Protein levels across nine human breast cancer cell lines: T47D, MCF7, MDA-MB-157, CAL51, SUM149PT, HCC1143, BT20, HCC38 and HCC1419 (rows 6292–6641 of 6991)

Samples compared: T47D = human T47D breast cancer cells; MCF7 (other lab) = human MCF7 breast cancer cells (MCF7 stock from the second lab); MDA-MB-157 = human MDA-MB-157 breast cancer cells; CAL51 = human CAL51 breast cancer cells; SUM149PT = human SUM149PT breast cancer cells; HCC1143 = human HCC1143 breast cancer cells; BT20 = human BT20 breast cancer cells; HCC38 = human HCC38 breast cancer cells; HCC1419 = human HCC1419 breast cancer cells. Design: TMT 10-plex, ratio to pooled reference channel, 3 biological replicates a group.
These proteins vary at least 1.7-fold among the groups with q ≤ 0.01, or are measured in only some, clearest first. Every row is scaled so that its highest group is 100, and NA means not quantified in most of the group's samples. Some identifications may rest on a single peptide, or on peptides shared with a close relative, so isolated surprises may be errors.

gene_name,T47D,MCF7 (other lab),MDA-MB-157,CAL51,SUM149PT,HCC1143,BT20,HCC38,HCC1419
REV3L,58,100,45,73,54,65,88,49,51
KAZN,59,81,55,67,91,81,98,86,100
CALHM2,39,67,100,57,46,97,50,66,36
CCNY,82,62,74,75,57,100,75,72,66
FANCA,60,100,49,81,83,77,72,80,52
ASB8,100,56,48,53,41,52,46,52,74
SPCS3,60,88,63,69,100,56,68,81,61
RPF1,69,87,77,100,79,76,67,82,56
PCDHB10,51,43,100,37,43,41,41,67,40
FEM1C,100,56,91,88,65,68,72,76,87
INPP5E,60,63,77,58,81,68,100,53,94
LCMT2,90,78,56,61,61,63,100,73,52
IRF2BP1,81,100,66,70,79,57,78,81,75
SRF,54,73,69,82,83,94,100,60,58
MND1,55,59,47,100,51,63,59,70,44
ATP6AP2,70,100,63,68,90,54,81,87,89
KMT5A,58,62,57,58,74,81,66,64,100
BBS9,100,64,95,59,55,70,48,68,70
TPGS2,71,43,48,66,48,62,39,100,49
ZMIZ2,64,65,75,60,96,100,69,66,55
FAM50B,60,70,100,58,63,97,50,40,36
TNFSF10,49,22,100,18,31,22,20,23,63
POLG2,65,100,86,74,49,58,54,57,59
PLEKHN1,63,58,56,41,91,79,53,100,66
ABHD3,49,51,70,54,69,63,50,51,100
PABIR2,53,82,54,66,60,92,100,56,54
FJX1,59,35,100,76,64,95,51,64,55
ZNF407,70,83,55,100,88,82,80,98,65
GPM6B,71,39,59,43,100,51,48,54,48
FAM241B,55,71,53,71,69,72,78,100,84
GET4,85,87,88,63,55,59,81,57,100
R3HDM4,67,44,51,86,64,88,49,87,100
TMPRSS13,100,53,41,40,42,50,70,45,58
APOBR,75,32,37,26,100,34,35,34,58
DOP1A,66,79,73,90,57,61,49,49,100
LAMTOR5,100,80,73,78,66,58,72,74,93
POLE2,77,81,54,91,81,100,54,95,55
CDC25B,67,76,100,72,94,97,60,100,52
ARHGEF3,45,66,54,50,88,100,75,61,68
ADAM22,48,58,42,100,50,58,54,62,38
UXT,71,57,100,75,79,71,66,77,59
NGRN,100,74,75,89,75,78,54,70,67
OSBPL7,100,90,68,49,57,49,46,66,56
CNKSR1,100,78,43,55,67,79,77,75,47
MARCHF6,66,61,87,65,55,70,100,97,69
FAM204A,76,80,60,100,72,72,51,61,49
MRPL32,73,69,76,78,73,70,72,51,100
PDP2,78,66,56,93,88,65,100,80,90
C16orf74,100,38,36,25,37,39,31,43,49
HMGN4,78,73,100,54,97,73,95,80,65
ZDHHC21,50,42,28,40,100,40,50,68,45
PTGIS,39,38,34,42,40,45,45,100,49
LATS2,52,75,61,100,70,67,71,65,53
NDUFS4,62,76,79,76,76,66,57,58,100
ALG12,51,56,47,57,48,68,48,70,100
ARSA,62,58,92,56,52,63,52,91,100
PIP5K1C,53,51,87,64,59,61,56,68,100
SMPD1,88,57,96,65,47,63,70,62,100
GRPEL2,98,66,79,60,100,61,63,78,57
TSNARE1,65,55,62,49,82,94,70,63,100
FBXO9,100,83,69,56,53,70,88,80,100
SMIM20,81,74,100,90,72,69,56,71,86
C9orf40,70,54,84,77,100,69,82,70,47
ASIC1,100,66,89,43,45,56,47,62,80
JADE1,42,53,51,100,50,51,51,52,42
NOTCH1,100,91,53,90,81,98,75,81,61
C1QTNF6,35,50,57,39,30,62,100,29,32
EBAG9,73,74,61,48,47,61,47,66,100
ENOX2,53,100,60,53,71,80,83,96,49
TOMM20,72,62,57,100,78,92,82,64,85
COQ3,100,73,59,85,64,54,65,52,90
MAML2,45,40,61,100,79,86,59,53,55
CARD19,67,66,100,50,69,100,56,78,74
NIN,55,65,81,73,100,80,60,66,54
SEC22A,100,86,63,59,56,72,83,88,89
TP73,94,54,67,58,36,100,56,50,58
MCUB,56,70,68,81,65,67,62,60,100
TSR3,76,81,79,86,100,56,67,96,75
FDX2,85,73,74,86,56,64,49,51,100
ZNRF2,50,60,46,82,51,46,89,51,100
PUSL1,65,85,57,75,69,64,100,49,83
NAPB,50,100,62,67,64,66,72,80,65
TIA1,57,72,92,79,100,79,77,91,74
DYM,79,70,60,100,63,62,55,60,66
NIP7,53,64,60,86,84,71,100,82,67
NCCRP1,43,42,53,49,63,93,100,62,59
VPS9D1,88,74,55,50,49,45,100,65,56
B3GNTL1,50,67,68,69,80,76,54,100,45
BRMS1,59,100,56,64,74,61,58,52,55
NOPCHAP1,70,97,62,100,84,67,77,91,55
FPGT,100,50,71,59,81,58,80,78,79
NME4,51,95,100,99,46,65,61,51,87
PRDM15,70,96,73,100,77,78,69,57,62
CTNND2,30,79,32,39,25,24,35,28,100
SYVN1,96,76,70,52,66,63,58,72,100
NAP1L5,20,26,54,51,35,20,27,100,25
SLC15A4,93,97,64,88,92,90,55,80,100
MCPH1,46,42,40,100,69,54,51,85,50
CAMK2B,56,100,40,36,59,47,46,40,42
TLCD3A,49,63,73,73,74,100,78,62,56
SLC36A1,52,61,100,69,66,87,34,72,34
KICS2,100,74,68,57,65,67,55,63,92
REXO1,53,63,71,100,90,82,76,84,71
DPYSL3,79,56,64,72,100,50,52,57,53
ALKBH8,82,59,55,87,64,75,89,100,69
E2F4,76,70,80,85,100,59,92,88,54
MRPL10,100,76,81,71,85,68,55,69,65
THBD,23,100,24,32,75,26,29,33,39
STK35,55,73,59,69,53,57,53,74,100
ZNF627,53,100,38,61,54,55,39,46,56
HAUS4,56,68,59,100,77,73,71,62,53
SLC45A4,42,45,47,43,45,100,56,57,44
TMEM161B,55,55,54,68,59,59,100,89,49
C2orf69,54,71,81,60,70,74,100,88,64
CENPM,52,61,77,96,57,84,84,100,64
CHTF8,58,87,66,85,70,70,91,100,47
TMTC4,74,70,88,61,46,42,60,55,100
OXLD1,100,77,75,53,77,69,61,66,64
SAMD4B,59,80,57,82,96,83,100,78,80
NR1D2,69,88,75,91,57,100,82,64,76
FBXO7,57,65,68,70,58,100,72,72,68
ABT1,63,84,59,100,86,51,79,78,66
CEBPA,100,80,50,54,42,47,58,42,58
PHYKPL,73,100,71,59,56,78,64,74,92
DMAC2,100,58,56,57,66,53,66,45,45
MFSD1,87,57,61,54,61,72,81,80,100
SPRTN,65,50,63,65,100,64,91,82,61
PWWP3A,56,59,73,100,56,82,82,61,58
TMEM208,60,67,67,53,100,66,87,62,72
TMEM94,85,69,52,61,53,60,52,62,100
P4HTM,67,100,54,53,51,64,58,57,70
KLF16,60,65,65,100,81,93,93,86,55
GYG1,68,70,53,55,60,63,57,100,64
ARL6IP6,63,67,67,83,100,100,69,80,56
SPPL2A,67,100,58,64,56,56,75,55,75
WHRN,55,54,45,29,40,56,51,100,42
AP2S1,68,66,66,64,55,75,100,60,75
ZNF503,70,49,100,48,53,49,79,37,74
IPP,100,79,78,74,52,61,61,62,84
NAIF1,63,100,58,63,75,76,43,52,74
LENG1,56,84,100,59,64,67,70,69,64
WDCP,55,56,100,77,59,68,57,58,70
SELENOW,74,81,56,59,45,100,73,49,63
JUND,55,86,60,81,100,61,72,71,63
AUNIP,34,46,54,85,100,67,96,60,38
TM7SF3,75,55,44,63,80,43,68,65,100
ZMYM6,45,46,65,60,100,61,60,62,64
GNG4,34,37,100,34,61,44,42,40,34
TSPAN13,100,69,46,69,52,51,60,54,83
DENND11,85,76,56,86,64,87,92,67,100
CLOCK,64,70,64,56,66,93,74,76,100
USP18,47,42,56,41,47,67,42,100,50
PLEKHJ1,100,53,99,91,72,61,61,83,66
CDC26,87,85,64,100,74,87,72,61,55
TEN1,99,77,77,65,52,79,61,68,100
TAF1B,67,71,65,58,100,62,83,45,54
DCK,70,62,75,78,100,76,80,83,55
GPBP1L1,55,59,76,68,100,100,86,73,91
CHKB,69,71,67,96,51,100,82,74,80
UGCG,94,70,67,83,100,58,54,61,85
SFR1,100,86,61,88,87,96,64,87,53
PIGO,79,100,87,85,67,76,54,68,86
CXCL16,69,51,60,44,92,57,100,58,63
ZUP1,50,69,53,78,60,51,100,47,59
MRAS,78,42,96,100,54,68,65,78,55
NFIL3,59,84,79,69,97,78,66,100,56
ULBP3,36,44,30,68,36,100,64,50,24
PDCL,66,100,68,65,64,61,62,55,78
MUC20,52,44,37,45,39,99,100,44,54
TEAD3,95,68,61,55,100,86,89,60,88
LAMP3,56,55,49,42,100,71,56,68,43
METTL18,100,80,57,63,82,73,80,70,65
DCBLD1,38,67,50,54,100,70,79,82,52
CDC42EP5,56,58,44,59,42,65,56,46,100
TFDP1,79,62,82,100,73,79,66,73,46
SLC7A1,44,70,67,76,76,79,100,72,65
DNAJC28,36,45,32,39,43,83,41,36,100
C19orf25,97,63,89,76,57,61,67,73,100
FGFR1,43,46,100,66,53,45,47,68,55
KGD4,85,100,88,57,62,69,64,62,88
RAD9A,87,86,66,64,72,50,59,62,100
ACTN2,33,49,47,53,41,100,64,55,45
HYI,45,44,51,62,100,52,65,61,51
CNOT8,79,84,61,92,98,94,100,53,61
PTP4A1,52,88,79,98,70,65,86,100,96
CPEB2,42,80,87,59,100,70,70,65,72
CIAO3,75,70,55,47,47,47,49,51,100
USPL1,50,65,46,69,61,38,100,64,39
POMGNT1,97,79,98,56,85,70,92,73,100
TMTC2,74,100,49,61,77,95,55,76,94
HOMEZ,68,100,56,60,67,78,53,50,89
BDP1,67,100,70,86,82,64,88,54,83
CDC42SE1,100,72,48,54,49,36,53,46,53
MYDGF,57,62,100,66,71,66,68,69,78
ZNF787,47,77,80,100,51,78,85,58,87
ENY2,94,100,73,84,67,69,58,66,77
NR1H2,73,100,50,58,60,70,87,68,81
HAPSTR1,82,83,60,100,52,47,50,47,59
ZNF614,63,51,39,100,31,70,60,51,38
FBXL3,66,87,62,100,76,72,87,47,76
PIGL,44,61,100,70,46,83,50,54,58
PLEKHH2,51,98,100,96,52,64,46,56,48
ALG14,68,56,83,65,54,62,66,100,93
UBALD2,70,47,79,52,61,100,59,70,82
FAM234A,79,100,53,91,48,48,35,71,89
TAF1C,67,63,48,65,80,61,100,53,50
FAM20C,68,52,100,51,94,57,63,65,70
RAPGEFL1,100,51,32,32,31,27,27,32,30
CRIPT,60,84,62,74,100,99,44,54,42
NKIRAS1,86,60,76,54,56,60,95,65,100
KCT2,100,72,76,84,73,57,80,91,83
RANBP17,49,95,62,76,59,100,80,81,84
SPRING1,39,58,42,52,48,52,68,47,100
SZRD1,72,66,77,74,73,66,81,100,58
LPXN,51,39,58,58,100,59,62,100,61
DDX28,100,57,70,85,83,72,73,78,68
SMIM13,41,53,57,75,71,57,100,54,62
SAP30,52,100,65,83,94,87,71,76,75
SLC41A1,49,62,75,53,79,65,100,79,60
FCHSD2,63,70,94,100,83,53,62,63,57
PLEKHB2,42,60,54,70,69,63,75,71,100
ADCY3,53,67,94,84,80,68,100,79,60
TRMT10A,73,100,62,99,54,70,74,75,79
MINDY4,100,58,90,74,57,88,76,47,51
RNF216,80,89,92,100,56,60,88,58,71
KATNIP,93,75,54,66,58,78,58,78,100
KIAA1549,61,61,79,75,78,71,54,58,100
NUDT8,92,100,67,72,89,86,65,56,46
BLOC1S1,100,84,71,68,74,57,72,70,92
FOXJ3,57,71,61,73,92,64,63,100,68
ZNF174,80,100,57,91,50,55,48,50,72
SMIM19,92,58,100,74,94,79,59,45,76
ARHGEF26,95,100,57,86,86,54,52,60,84
DBF4,47,70,80,100,92,62,66,74,50
NOL3,100,85,64,49,70,77,88,78,92
HRAS,100,69,96,58,72,60,71,55,99
PLEKHG2,55,75,71,100,68,76,67,60,75
ZNF808,61,100,43,63,62,65,58,61,65
HASPIN,63,78,70,88,97,93,100,55,54
AZIN1,56,47,55,57,61,100,78,97,97
CCDC15,100,52,47,46,84,84,77,65,52
WNK3,45,44,100,56,47,84,52,79,59
TLNRD1,51,91,78,75,84,100,80,57,82
RHOD,100,74,60,50,51,54,59,66,84
FBXO33,53,88,43,75,100,70,62,59,54
TNK2,96,83,76,50,82,79,86,77,100
MOAP1,66,69,58,100,54,63,67,49,91
TYSND1,73,80,100,58,91,57,73,68,70
KTI12,57,71,82,76,86,71,100,69,67
FAM219A,53,100,94,72,87,59,52,74,65
LRCH3,79,67,100,91,72,83,57,81,58
PHTF2,88,67,100,90,55,66,69,65,85
ANAPC16,75,70,62,100,73,89,62,71,56
PITPNM3,36,38,100,40,58,65,52,44,70
ZNF430,49,100,47,78,71,49,68,56,54
KBTBD6,79,74,54,100,56,69,63,85,95
ZNF397,65,77,47,94,52,100,63,90,96
LIMK1,53,62,100,73,76,75,90,92,60
PTGR3,80,87,57,62,82,100,68,92,96
C1orf210,57,69,42,37,36,100,51,64,58
RILP,56,36,67,46,100,72,74,49,51
PON3,100,50,41,40,38,51,39,76,58
CARNMT1,85,59,55,71,67,54,69,81,100
TMEM51,37,75,76,83,100,67,80,65,58
MIB2,57,62,100,71,63,72,77,67,84
ARL6,100,48,66,54,58,66,64,62,50
TNFAIP1,67,52,62,67,90,69,100,69,62
ATXN7L2,62,62,64,55,69,69,61,100,55
FOXP4,57,75,77,84,80,67,70,69,100
FBXO45,100,66,68,57,67,64,54,58,66
CDK8,66,77,61,88,92,63,76,100,53
ARLN,62,49,71,48,100,46,74,69,62
KLHL9,99,56,100,95,81,68,64,80,67
ACTBL2,52,58,68,62,100,72,76,59,64
TMPPE,47,86,71,77,71,73,100,96,92
IBA57,100,66,85,59,82,51,80,77,93
ACOT2,79,64,100,46,49,50,64,54,82
KIAA1191,84,83,89,54,85,100,85,71,75
WDR24,73,66,74,56,62,57,72,58,100
HSF2,39,72,63,100,57,88,58,68,63
SLC41A3,52,69,49,59,57,68,100,89,79
TTL,55,64,100,67,72,66,92,82,69
DZIP3,99,65,99,81,71,100,55,78,62
SLC5A6,54,53,58,59,81,58,100,61,77
ARHGAP4,100,31,43,34,35,36,40,38,46
SLC35F3,35,49,77,50,79,100,71,55,57
TSKU,48,71,66,62,77,59,100,75,71
HIKESHI,100,72,57,68,71,72,65,71,47
KDM4C,55,77,56,78,100,55,68,87,65
ARHGEF35,89,76,45,44,51,44,100,43,68
SLC25A23,66,59,86,66,62,77,69,50,100
PXMP2,70,88,73,56,59,93,66,65,100
MNT,58,82,81,75,100,89,93,52,69
TBC1D24,58,66,58,57,61,51,68,60,100
CEP95,64,72,67,84,72,74,57,100,61
SLC25A33,92,78,84,78,82,50,100,70,62
FUNDC1,89,83,96,44,57,51,45,52,100
NIPA1,69,70,47,63,64,84,82,75,100
ZGRF1,46,50,51,100,66,88,57,64,64
MIEF1,67,56,90,100,88,95,80,73,91
MANSC1,59,45,27,61,28,44,67,48,100
TEC,62,56,64,100,50,77,89,65,96
SLC25A38,53,79,39,45,39,51,45,32,100
PHOSPHO2,96,72,58,56,100,61,82,96,77
DCAF8L2,100,51,55,52,49,59,50,64,58
ZBED5,69,62,65,70,77,67,100,53,67
POC1A,68,59,68,100,65,80,84,80,56
ZBTB8OS,70,63,75,52,100,65,70,85,56
NABP1,37,55,86,100,62,78,90,82,86
LACC1,50,64,58,53,100,84,75,85,65
C1D,82,73,65,100,74,69,71,76,47
RAB40C,96,97,67,70,56,61,62,71,100
ADCK2,100,76,60,74,56,59,63,54,91
CYSTM1,100,58,46,58,44,49,51,65,56
ARNT2,51,56,48,100,41,67,51,56,56
CINP,69,60,64,77,100,63,56,85,72
USP38,79,79,68,79,56,64,74,73,100
TMEM120B,74,100,83,84,61,77,60,56,100
GALT,83,53,84,93,48,80,70,83,100
GCNT2,42,41,51,55,52,67,83,73,100
CCSAP,47,51,63,71,80,53,100,69,58
BICRAL,100,86,81,84,78,71,62,48,93
FBXW7,67,69,68,90,45,61,100,91,65
CLDND1,65,54,69,62,100,78,79,83,58
DYNC2I1,100,72,76,82,52,83,62,63,92
CNOT6L,73,71,51,84,80,77,89,77,100
PRELID1,87,100,84,70,71,79,75,69,58
FAM234B,46,62,47,35,53,63,67,100,37
LCORL,44,80,82,100,67,60,46,53,62
KYAT1,85,50,100,56,86,62,51,53,62
SLC25A30,89,95,69,86,55,63,80,100,84
TMEM79,100,44,62,34,46,49,47,61,85
NUDT16,100,63,73,72,47,68,66,74,86
ZNF143,50,72,56,100,73,66,72,51,63
PLP2,64,61,100,53,80,73,77,56,69
LSM11,71,78,100,73,78,58,65,47,62
FGD3,66,50,47,52,50,81,100,54,62
HIPK1,42,100,46,51,55,50,69,54,59
SLC25A40,60,77,57,58,61,57,59,55,100
CRLS1,94,59,57,78,84,70,64,60,100
ACTR3B,100,74,70,63,54,65,62,65,65
CNOT6,100,79,76,71,73,71,73,72,55
KDELR1,51,57,37,54,42,66,84,43,100
MCRIP2,100,75,49,62,63,57,50,87,54
RGS12,67,100,99,80,62,78,52,71,74
METTL1,69,92,56,93,66,100,77,75,78
C2orf42,55,81,100,64,77,76,64,62,54
TM2D1,87,50,74,65,100,72,53,70,65
RBMX2,71,84,79,85,83,77,100,92,56
EID1,93,65,91,73,49,64,64,100,72